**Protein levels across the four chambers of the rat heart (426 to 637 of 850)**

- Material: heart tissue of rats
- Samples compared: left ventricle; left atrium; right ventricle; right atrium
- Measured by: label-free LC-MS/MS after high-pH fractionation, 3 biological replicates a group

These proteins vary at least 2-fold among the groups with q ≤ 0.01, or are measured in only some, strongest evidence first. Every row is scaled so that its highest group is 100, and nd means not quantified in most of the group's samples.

| Gene | Accession | Protein name | left ventricle | left atrium | right ventricle | right atrium |
| --- | --- | --- | --- | --- | --- | --- |
| Atad3a | Q3KRE0 | ATPase family AAA domain-containing protein 3A | 100 | 40 | 83 | 44 |
| Coq9 | ENSRNOP00000021716 | coenzyme Q9 | 100 | 30 | 96 | 47 |
| Osbpl1a | ENSRNOP00000065976 | oxysterol binding protein-like 1A | 85 | 37 | 100 | 42 |
| Chchd10 | ENSRNOP00000031008 | coiled-coil-helix-coiled-coil-helix domain containing 10 | 100 | 22 | 33 | 24 |
| Mrps18a | ENSRNOP00000026499 | mitochondrial ribosomal protein S18A | 100 | 23 | 62 | 32 |
| Stx5 | ENSRNOP00000025664 | syntaxin 5 | 25 | 100 | 24 | 87 |
| Ndufv2 | P19234 | NADH dehydrogenase [ubiquinone] flavoprotein 2, mitochondrial | 100 | 25 | 45 | 34 |
| Nmnat3 | ENSRNOP00000018411 | nicotinamide nucleotide adenylyltransferase 3 | 100 | 32 | 50 | 23 |
| Slc25a42 | P0C546 | Mitochondrial coenzyme A transporter SLC25A42 | 100 | 37 | 91 | 38 |
| Ttc19 | D4A6D7 | Tetratricopeptide repeat protein 19, mitochondrial | 100 | 29 | 67 | 33 |
| Itm2c | Q5PQL7 | Integral membrane protein 2C | 29 | 76 | 32 | 100 |
| Spats2l | ENSRNOP00000021527 | spermatogenesis associated, serine-rich 2-like | 24 | 100 | nd | 75 |
| Acsl1 | P18163 | Long-chain-fatty-acid--CoA ligase 1 | 97 | 45 | 100 | 47 |
| Plin3 | ENSRNOP00000066344 | perilipin 3 | 100 | 38 | 67 | 37 |
| Tmed2 | Q63524 | Transmembrane emp24 domain-containing protein 2 | 53 | 100 | 28 | 94 |
| Pfkp | P47860 | ATP-dependent 6-phosphofructokinase, platelet type | 39 | 100 | 51 | 83 |
| Tmem126a | Q5HZA9 | Transmembrane protein 126A | 100 | 36 | 45 | 42 |
| Hibadh | ENSRNOP00000011069 | 3-hydroxyisobutyrate dehydrogenase | 100 | 42 | 73 | 48 |
| ENSRNOG00000022637 | ENSRNOP00000054786 | Uncharacterized protein | 70 | 49 | 100 | 41 |
| Tbk1 | ENSRNOP00000009260 | TANK-binding kinase 1 | 43 | 99 | 32 | 100 |
| Vim | ENSRNOP00000024430 | vimentin | 35 | 100 | 52 | 79 |
| Hspd1 | P63039 | 60 kDa heat shock protein, mitochondrial | 100 | 47 | 100 | 47 |
| Slc25a19 | ENSRNOP00000005292 | solute carrier family 25 (mitochondrial thiamine pyrophosphate carrier), member 19 | 94 | 44 | 100 | 32 |
| Car14 | ENSRNOP00000025523 | carbonic anhydrase 14 | 100 | 38 | 59 | 44 |
| Maip1 | Q6AY04 | m-AAA protease-interacting protein 1, mitochondrial | 100 | 31 | 76 | 38 |
| Tmem177 | Q4KM93 | Transmembrane protein 177 | 95 | 46 | 100 | 30 |
| Spryd4 | Q4FZT8 | SPRY domain-containing protein 4 | 79 | 41 | 100 | 44 |
| Dnajc19 | ENSRNOP00000065070 | DnaJ (Hsp40) homolog, subfamily C, member 19 | 100 | 30 | 91 | 45 |
| Samm50 | Q6AXV4 | Sorting and assembly machinery component 50 homolog | 100 | 26 | 48 | 25 |
| Glul | ENSRNOP00000065890 | glutamate-ammonia ligase | 81 | 35 | 100 | 39 |
| Eng | ENSRNOP00000066838 | endoglin | 30 | 100 | 33 | 78 |
| Tmem120a | ENSRNOP00000001960 | transmembrane protein 120A | 100 | 30 | 77 | 55 |
| ENSRNOG00000027433 | ENSRNOP00000013133 | aldo-keto reductase family 1, member B10 (aldose reductase) | 100 | 32 | 93 | 40 |
| rMCP-1 | ENSRNOP00000028012 | mast cell protease 1-like 1 | 31 | 100 | 33 | 72 |
| Endog | ENSRNOP00000021531 | endonuclease G | 74 | 37 | 100 | 37 |
| Gab1 | ENSRNOP00000024390 | GRB2-associated binding protein 1 | 64 | 25 | 100 | 35 |
| Usp11 | ENSRNOP00000042897 | ubiquitin specific peptidase 11 | nd | 100 | 25 | 54 |
| Slc25a12 | ENSRNOP00000032909 | solute carrier family 25 (aspartate/glutamate carrier), member 12 | 100 | 50 | 79 | 45 |
| Apool | ENSRNOP00000005997 | apolipoprotein O-like | 99 | 43 | 100 | 42 |
| Mrpl48 | ENSRNOP00000024286 | mitochondrial ribosomal protein L48 | 71 | 48 | 100 | 36 |
| Gbas | ENSRNOP00000030538 | glioblastoma amplified sequence | 72 | 47 | 100 | 41 |
| Dnaja3 | ENSRNOP00000005479 | DnaJ (Hsp40) homolog, subfamily A, member 3 | 83 | 44 | 100 | 40 |
| Mpp7 | Q5U2Y3 | MAGUK p55 subfamily member 7 | 100 | 44 | 71 | 38 |
| Prdx3 | ENSRNOP00000015186 | peroxiredoxin 3 | 100 | 44 | 97 | 45 |
| Ndufa4 | ENSRNOP00000007567 | NADH dehydrogenase (ubiquinone) 1 alpha subcomplex, 4 | 99 | 40 | 100 | 39 |
| Lmnb2 | ENSRNOP00000022336 | lamin B2 | 41 | 93 | 48 | 100 |
| Mrpl46 | Q5RK00 | Large ribosomal subunit protein mL46 | 100 | 36 | 78 | 38 |
| Idh3a | ENSRNOP00000015102 | isocitrate dehydrogenase 3 (NAD+) alpha | 87 | 43 | 100 | 48 |
| Rab6a | ENSRNOP00000025104 | RAB6A, member RAS oncogene family | 45 | 99 | 48 | 100 |
| Tomm40 | ENSRNOP00000025281 | translocase of outer mitochondrial membrane 40 homolog (yeast) | 100 | 30 | 58 | 30 |
| Ecm1 | ENSRNOP00000028740 | extracellular matrix protein 1 | 45 | 100 | 40 | 91 |
| Aco2 | Q9ER34 | Aconitate hydratase, mitochondrial | 100 | 49 | 90 | 45 |
| Rabgap1l | ENSRNOP00000003671 | RAB GTPase activating protein 1-like | 34 | 100 | 38 | 97 |
| Mrps30 | ENSRNOP00000016190 | mitochondrial ribosomal protein S30 | 100 | 39 | 87 | 42 |
| Hspe1 | ENSRNOP00000020066 | heat shock protein 1 (chaperonin 10) | 82 | 40 | 100 | 36 |
| Mtif2 | ENSRNOP00000005834 | mitochondrial translational initiation factor 2 | 100 | 42 | 89 | 41 |
| Pet100 | ENSRNOP00000067747 | PET100 homolog (S. cerevisiae) | 100 | 35 | 84 | 27 |
| Mrps15 | Q5XI37 | Small ribosomal subunit protein uS15m | 96 | 37 | 100 | 41 |
| Rpa2 | Q63528 | Replication protein A 32 kDa subunit | 27 | 100 | 38 | 97 |
| Abcd3 | P16970 | ATP-binding cassette sub-family D member 3 | 100 | 37 | 71 | 44 |
| Mrpl44 | ENSRNOP00000020420 | mitochondrial ribosomal protein L44 | 100 | 35 | 73 | 38 |
| Kyat3 | ENSRNOP00000059667 | cysteine conjugate-beta lyase 2 | 98 | 40 | 100 | 32 |
| Ppp1r12a | ENSRNOP00000006773 | protein phosphatase 1, regulatory subunit 12A | 41 | 92 | 52 | 100 |
| Dcakd | Q6AY55 | Dephospho-CoA kinase domain-containing protein | 67 | 37 | 100 | 35 |
| Cox10 | ENSRNOP00000029439 | similar to COX10 homolog, cytochrome c oxidase assembly protein, heme A: farnesyltransferase | 100 | 27 | 65 | nd |
| Ano10 | ENSRNOP00000029074 | anoctamin 10 | 53 | 83 | 32 | 100 |
| Cycs | P62898 | Cytochrome c, somatic | 73 | 37 | 100 | 34 |
| Synpo2l | ENSRNOP00000011956 | synaptopodin 2-like | 37 | 100 | 54 | 93 |
| Tbrg4 | ENSRNOP00000053972 | transforming growth factor beta regulator 4 | 100 | 41 | 78 | 48 |
| Fdxr | ENSRNOP00000004592 | ferredoxin reductase | 99 | 44 | 100 | 42 |
| Ldhd | ENSRNOP00000046399 | lactate dehydrogenase D | 100 | 38 | 85 | 39 |
| Mrpl40 | P83565 | Large ribosomal subunit protein mL40 | 100 | 46 | 88 | 38 |
| Ptpn9 | Q641Z2 | Tyrosine-protein phosphatase non-receptor type 9 | 31 | 100 | 34 | 99 |
| Timm23 | ENSRNOP00000026932 | translocase of inner mitochondrial membrane 23 homolog (yeast) | 74 | 36 | 100 | 33 |
| Chrac1 | ENSRNOP00000012121 | chromatin accessibility complex 1 | nd | 31 | 100 | 42 |
| Ppa2 | ENSRNOP00000016195 | pyrophosphatase (inorganic) 2 | 84 | 46 | 100 | 50 |
| Sdhaf3 | Q6TUF2 | Succinate dehydrogenase assembly factor 3, mitochondrial | 100 | 31 | 63 | 26 |
| Zadh2 | ENSRNOP00000021729 | zinc binding alcohol dehydrogenase, domain containing 2 | 89 | 45 | 100 | 47 |
| Gap43 | P07936 | Neuromodulin | 26 | 100 | 42 | 68 |
| Prdx5 | ENSRNOP00000028687 | peroxiredoxin 5 | 100 | 43 | 97 | 40 |
| Ivd | P12007 | Isovaleryl-CoA dehydrogenase, mitochondrial | 94 | 48 | 100 | 44 |
| Gca | ENSRNOP00000009697 | grancalcin | 29 | 100 | 49 | 87 |
| Cavin4 | B1PRL5 | Caveolae-associated protein 4 | 100 | 39 | 90 | 44 |
| Fundc2 | ENSRNOP00000036105 | FUN14 domain containing 2 | 100 | 37 | 85 | 35 |
| Herc4 | ENSRNOP00000049495 | HECT and RLD domain containing E3 ubiquitin protein ligase 4 | 45 | 100 | 52 | 88 |
| Ephx2 | ENSRNOP00000023385 | epoxide hydrolase 2, cytoplasmic | 100 | 54 | 94 | 46 |
| Dpt | ENSRNOP00000068106 | dermatopontin | 30 | 67 | 100 | 87 |
| Hnrnpm | ENSRNOP00000032108 | heterogeneous nuclear ribonucleoprotein M | 43 | 100 | 47 | 89 |
| Me1 | ENSRNOP00000013244 | malic enzyme 1, NADP(+)-dependent, cytosolic | 100 | 52 | 81 | 43 |
| Idh3B | ENSRNOP00000009681 | isocitrate dehydrogenase 3 (NAD+) beta | 100 | 46 | 81 | 45 |
| Atp5pb | P19511 | ATP synthase peripheral stalk subunit b, mitochondrial | 87 | 48 | 100 | 45 |
| Nmd3 | ENSRNOP00000012417 | NMD3 ribosome export adaptor | 83 | 27 | 100 | 73 |
| Vars2 | ENSRNOP00000046565 | valyl-tRNA synthetase 2, mitochondrial | 100 | 37 | 91 | 53 |
| Efemp2 | ENSRNOP00000040335 | EGF-containing fibulin-like extracellular matrix protein 2 | 40 | 67 | 30 | 100 |
| mrpl9 | ENSRNOP00000028316 | mitochondrial ribosomal protein L9 | 100 | 40 | 74 | 52 |
| Gcat | ENSRNOP00000014173 | glycine C-acetyltransferase (2-amino-3-ketobutyrate-coenzyme A ligase) | 100 | 30 | 93 | 33 |
| Etfrf1 | ENSRNOP00000021284 | LYR motif containing 5 | 68 | 43 | 100 | 32 |
| Rps3a | P49242 | Small ribosomal subunit protein eS1 | 100 | 34 | 69 | 46 |
| Dad1 | ENSRNOP00000012233 | defender against cell death 1 | 100 | 59 | 28 | 81 |
| Atp5f1a | P15999 | ATP synthase F(1) complex subunit alpha, mitochondrial | 91 | 49 | 100 | 48 |
| Mrpl16 | Q5M818 | Large ribosomal subunit protein uL16m | 81 | 37 | 100 | 35 |
| Fam114a1 | ENSRNOP00000002883 | family with sequence similarity 114, member A1 | 37 | 100 | 44 | 99 |
| Aldh1a1 | ENSRNOP00000024000 | aldehyde dehydrogenase 1 family, member A1 | 29 | 100 | 41 | 65 |
| D2hgdh | ENSRNOP00000025711 | D-2-hydroxyglutarate dehydrogenase | 78 | 40 | 100 | 39 |
| Rap1gap2 | ENSRNOP00000060932 | RAP1 GTPase activating protein 2 | 100 | 30 | 73 | 35 |
| Rps15 | P62845 | Small ribosomal subunit protein uS19 | 100 | 37 | 91 | 39 |
| Ntmt1 | Q5BJX0 | N-terminal Xaa-Pro-Lys N-methyltransferase 1 | 80 | 46 | 100 | 37 |
| Fbln1 | ENSRNOP00000046622 | fibulin 1 | 30 | 100 | 35 | 62 |
| Alkbh7 | ENSRNOP00000065514 | alkB, alkylation repair homolog 7 (E. coli) | 62 | 37 | 100 | 30 |
| Ddrgk1 | ENSRNOP00000036810 | DDRGK domain containing 1 | 28 | 60 | 40 | 100 |
| Vnn1 | ENSRNOP00000021694 | vanin 1 | 48 | 97 | 37 | 100 |
| Zbed5 | ENSRNOP00000001220 | zinc finger, BED-type containing 5 | 100 | 33 | 56 | 36 |
| Tagln | ENSRNOP00000024030 | transgelin | 64 | 37 | 100 | 29 |
| Sirt3 | ENSRNOP00000018861 | sirtuin 3 | 91 | 40 | 100 | 39 |
| Me2 | ENSRNOP00000041737 | malic enzyme 2, NAD(+)-dependent, mitochondrial | 38 | 100 | 42 | 89 |
| Scn7a | F1LQQ7 | Sodium channel protein type 7 subunit alpha | 51 | 95 | 34 | 100 |
| Immt | ENSRNOP00000051091 | inner membrane protein, mitochondrial | 100 | 36 | 61 | 32 |
| Txndc5 | ENSRNOP00000018310 | thioredoxin domain containing 5 (endoplasmic reticulum) | 39 | 100 | 52 | 94 |
| Txn2 | P97615 | Thioredoxin, mitochondrial | 71 | 41 | 100 | 29 |
| Dmtn | ENSRNOP00000016555 | dematin actin binding protein | 36 | 79 | 33 | 100 |
| Ppfibp1 | ENSRNOP00000039655 | PTPRF interacting protein, binding protein 1 (liprin beta 1) | 100 | 46 | 72 | 34 |
| Plpp7 | Q5FVJ3 | Inactive phospholipid phosphatase 7 | 100 | 35 | 68 | 34 |
| Actn1 | ENSRNOP00000061058 | actinin, alpha 1 | 37 | 100 | 82 | 92 |
| Ndufs4 | Q5XIF3 | NADH dehydrogenase [ubiquinone] iron-sulfur protein 4, mitochondrial | 100 | 30 | 57 | 38 |
| Ndufa7 | ENSRNOP00000009425 | NADH dehydrogenase (ubiquinone) 1 alpha subcomplex, 7 | 100 | 29 | 56 | 29 |
| Pyroxd2 | ENSRNOP00000021257 | pyridine nucleotide-disulphide oxidoreductase domain 2 | 100 | 43 | 99 | 54 |
| Retsat | ENSRNOP00000019571 | retinol saturase (all trans retinol 13,14 reductase) | 100 | 45 | 82 | 35 |
| Ndufa8 | ENSRNOP00000050148 | NADH dehydrogenase (ubiquinone) 1 alpha subcomplex, 8 | 100 | 29 | 38 | 29 |
| Etfa | ENSRNOP00000020544 | electron-transfer-flavoprotein, alpha polypeptide | 81 | 42 | 100 | 47 |
| PxF | ENSRNOP00000065867 | peroxisomal biogenesis factor 19-like | 87 | 41 | 100 | 42 |
| Cd9 | P40241 | CD9 antigen | 41 | 58 | 100 | 32 |
| Surf1 | ENSRNOP00000057954 | uncharacterized LOC100912008 | 100 | 44 | 71 | 41 |
| Slc25a3 | ENSRNOP00000011494 | solute carrier family 25 (mitochondrial carrier, phosphate carrier), member 3 | 100 | 50 | 82 | 43 |
| Armcx3 | Q5XID7 | Armadillo repeat-containing X-linked protein 3 | 30 | 94 | 46 | 100 |
| Tmem33 | ENSRNOP00000003128 | transmembrane protein 33 | 72 | 100 | 38 | 85 |
| Agtpbp1 | ENSRNOP00000025382 | ATP/GTP binding protein 1 | 100 | 33 | 85 | 45 |
| Mrps11 | ENSRNOP00000025007 | mitochondrial ribosomal protein S11 | 100 | 42 | 99 | 44 |
| Atp5c1 | ENSRNOP00000049879 | ATP synthase, H+ transporting, mitochondrial F1 complex, gamma polypeptide 1 | 69 | 45 | 100 | 46 |
| Fam210a | Q5XIJ4 | Protein FAM210A | 100 | 42 | 99 | 44 |
| Stx6 | ENSRNOP00000037536 | syntaxin 6 | 50 | 80 | 40 | 100 |
| Foxred1 | ENSRNOP00000036217 | FAD-dependent oxidoreductase domain containing 1 | 94 | 40 | 100 | 41 |
| Mrps18b | ENSRNOP00000001058 | mitochondrial ribosomal protein S18B | 100 | 37 | 96 | 57 |
| Dld | ENSRNOP00000008980 | dihydrolipoamide dehydrogenase | 100 | 49 | 95 | 54 |
| Mettl17 | ENSRNOP00000062157 | methyltransferase like 17 | 97 | 36 | 100 | 35 |
| Gc | ENSRNOP00000004174 | group specific component | 42 | 94 | 81 | 100 |
| Mrpl45 | ENSRNOP00000014752 | mitochondrial ribosomal protein L45 | 100 | 39 | 88 | 42 |
| Bola3 | ENSRNOP00000030813 | bolA family member 3 | 100 | 33 | 72 | 34 |
| Trnt1 | ENSRNOP00000008527 | CCA tRNA nucleotidyltransferase 1, mitochondrial-like | 100 | 47 | 81 | 42 |
| Cap2 | P52481 | Adenylyl cyclase-associated protein 2 | 45 | 100 | 64 | 83 |
| Pnpt1 | ENSRNOP00000004919 | polyribonucleotide nucleotidyltransferase 1 | 100 | 40 | 83 | 40 |
| Ldhb | P42123 | L-lactate dehydrogenase B chain | 100 | 51 | 98 | 50 |
| Ndufs1 | ENSRNOP00000015851 | NADH dehydrogenase (ubiquinone) Fe-S protein 1 | 100 | 35 | 54 | 33 |
| Dsc2 | ENSRNOP00000058135 | desmocollin 2 | 35 | 81 | 100 | 97 |
| Stxbp1 | P61765 | Syntaxin-binding protein 1 | 53 | 100 | 46 | 96 |
| Pmpcb | ENSRNOP00000017017 | peptidase (mitochondrial processing) beta | 100 | 49 | 94 | 53 |
| Ndufv1 | ENSRNOP00000024517 | NADH dehydrogenase (ubiquinone) flavoprotein 1 | 100 | 31 | 55 | 33 |
| Ptdss2 | B2GV22 | Phosphatidylserine synthase 2 | 100 | 32 | 54 | 47 |
| Trip10 | ENSRNOP00000063967 | thyroid hormone receptor interactor 10 | 84 | 40 | 100 | 41 |
| Ndufa2 | ENSRNOP00000023811 | NADH dehydrogenase (ubiquinone) 1 alpha subcomplex, 2 | 100 | 37 | 57 | 33 |
| Cyb5r1 | ENSRNOP00000057400 | cytochrome b5 reductase 1 | 100 | 40 | 70 | 45 |
| Acsl6 | ENSRNOP00000055608 | acyl-CoA synthetase long-chain family member 6 | 49 | nd | 100 | nd |
| Fkbp9 | Q66H94 | Peptidyl-prolyl cis-trans isomerase FKBP9 | 47 | 100 | 42 | 84 |
| Mtx2 | ENSRNOP00000002134 | metaxin 2 | 100 | 45 | 61 | 38 |
| Arfgap1 | ENSRNOP00000013900 | ADP-ribosylation factor GTPase activating protein 1 | 49 | 100 | 37 | 62 |
| Pecr | ENSRNOP00000021512 | peroxisomal trans-2-enoyl-CoA reductase | 100 | 30 | 81 | 37 |
| Pbxip1 | A2VD12 | Pre-B-cell leukemia transcription factor-interacting protein 1 | 54 | 99 | 44 | 100 |
| Nbea | ENSRNOP00000020883 | neurobeachin | 45 | 86 | 42 | 100 |
| Itsn2 | ENSRNOP00000065329 | intersectin 2 | 100 | 46 | 94 | 44 |
| Dmac2l | Q5XIM4 | ATP synthase subunit s, mitochondrial | 93 | 53 | 100 | 36 |
| Gfm2 | ENSRNOP00000043087 | G elongation factor, mitochondrial 2 | 100 | 46 | 83 | 52 |
| Sar1b | Q5HZY2 | Small COPII coat GTPase SAR1B | 61 | 34 | 100 | 36 |
| Mrpl24 | Q66H47 | Large ribosomal subunit protein uL24m | 100 | 46 | 93 | 43 |
| Rp2 | ENSRNOP00000051952 | retinitis pigmentosa 2 homolog (human) | 53 | 61 | 35 | 100 |
| Mrpl22 | ENSRNOP00000029336 | mitochondrial ribosomal protein L22 | 100 | 40 | 89 | 46 |
| Csad | ENSRNOP00000016205 | cysteine sulfinic acid decarboxylase | 35 | 88 | 46 | 100 |
| Gnai3 | ENSRNOP00000026710 | guanine nucleotide binding protein (G protein), alpha inhibiting activity polypeptide 3 | 33 | 100 | 71 | 74 |
| Mmab | ENSRNOP00000067717 | methylmalonic aciduria (cobalamin deficiency) cblB type | 100 | 37 | 94 | 53 |
| Msra | ENSRNOP00000067242 | methionine sulfoxide reductase A | 95 | 34 | 100 | 38 |
| Apoo | ENSRNOP00000065539 | apolipoprotein O | 82 | 48 | 100 | 45 |
| Acad9 | ENSRNOP00000019108 | acyl-CoA dehydrogenase family, member 9 | 82 | 52 | 100 | 46 |
| Map2k3 | ENSRNOP00000065373 | dual specificity mitogen-activated protein kinase kinase 3-like | 86 | 36 | 100 | 34 |
| Atpaf1 | ENSRNOP00000013533 | ATP synthase mitochondrial F1 complex assembly factor 1 | 75 | 42 | 100 | 44 |
| Copa | ENSRNOP00000008518 | coatomer protein complex subunit alpha | 49 | 89 | 55 | 100 |
| Nudt4 | ENSRNOP00000012363 | nudix (nucleoside diphosphate linked moiety X)-type motif 4 | 33 | 79 | 60 | 100 |
| Tbca | Q6PEC1 | Tubulin-specific chaperone A | 58 | 38 | 100 | 65 |
| Maged2 | ENSRNOP00000042515 | melanoma antigen, family D, 2 | 45 | 90 | 38 | 100 |
| Fblim1 | ENSRNOP00000040868 | filamin binding LIM protein 1 | 63 | 41 | 100 | 46 |
| Rmdn1 | Q4G069 | Regulator of microtubule dynamics protein 1 | 75 | 42 | 100 | 43 |
| Trap1 | ENSRNOP00000008966 | TNF receptor-associated protein 1 | 100 | 55 | 82 | 47 |
| Ahsg | P24090 | Alpha-2-HS-glycoprotein | 53 | 100 | 49 | 100 |
| Acin1 | ENSRNOP00000018982 | apoptotic chromatin condensation inducer 1 | 41 | 100 | 50 | 89 |
| Abcb10 | ENSRNOP00000024232 | ATP-binding cassette, subfamily B (MDR/TAP), member 10 | 85 | 43 | 100 | 42 |
| Psme1 | ENSRNOP00000025887 | proteasome (prosome, macropain) activator subunit 1 | 71 | 45 | 100 | 48 |
| Fn3k | ENSRNOP00000051798 | fructosamine 3 kinase | 81 | 31 | 100 | 49 |
| Mif | P30904 | Macrophage migration inhibitory factor | 100 | 48 | 78 | 38 |
| Kpna2 | ENSRNOP00000020795 | karyopherin alpha 2 | 100 | 49 | 84 | 40 |
| Txndc12 | ENSRNOP00000010700 | thioredoxin domain containing 12 (endoplasmic reticulum) | 38 | 89 | 44 | 100 |
| Ace | P47820 | Angiotensin-converting enzyme | 38 | 100 | 32 | 93 |
| Uqcc2 | ENSRNOP00000036200 | ubiquinol-cytochrome c reductase complex assembly factor 2 | 94 | 39 | 100 | 46 |
| Palm2 | ENSRNOP00000067929 | paralemmin 2 | 40 | 100 | 52 | 95 |
| App | ENSRNOP00000041613 | amyloid beta (A4) precursor protein | 52 | 95 | 44 | 100 |
| Crip2 | P36201 | Cysteine-rich protein 2 | 88 | 41 | 100 | 68 |
| Itga7 | ENSRNOP00000058370 | integrin, alpha 7 | 100 | 47 | 91 | 57 |
| Arhgef17 | ENSRNOP00000026047 | Rho guanine nucleotide exchange factor (GEF) 17 | 32 | 100 | 46 | 85 |
| Tbc1d23 | ENSRNOP00000002240 | TBC1 domain family, member 23 | 34 | 94 | 72 | 100 |
| Grsf1 | ENSRNOP00000004551 | G-rich RNA sequence binding factor 1 | 100 | 39 | 73 | 39 |
| Gstz1 | ENSRNOP00000065390 | glutathione S-transferase zeta 1 | 70 | 32 | 100 | 40 |
| RGD1304884 | ENSRNOP00000023478 | similar to RIKEN cDNA 6430548M08 | 34 | 90 | 37 | 100 |
| Pacsin2 | ENSRNOP00000060074 | protein kinase C and casein kinase substrate in neurons 2 | 100 | 50 | 95 | 38 |
| Pank4 | ENSRNOP00000019028 | pantothenate kinase 4 | 99 | 55 | 100 | 49 |
| Prkar1a | ENSRNOP00000067771 | protein kinase, cAMP-dependent, regulatory, type I, alpha | 93 | 50 | 100 | 56 |
| Ifit1bl | ENSRNOP00000067979 | interferon-induced protein with tetratricopeptide repeats 1-like B | 33 | 85 | 57 | 100 |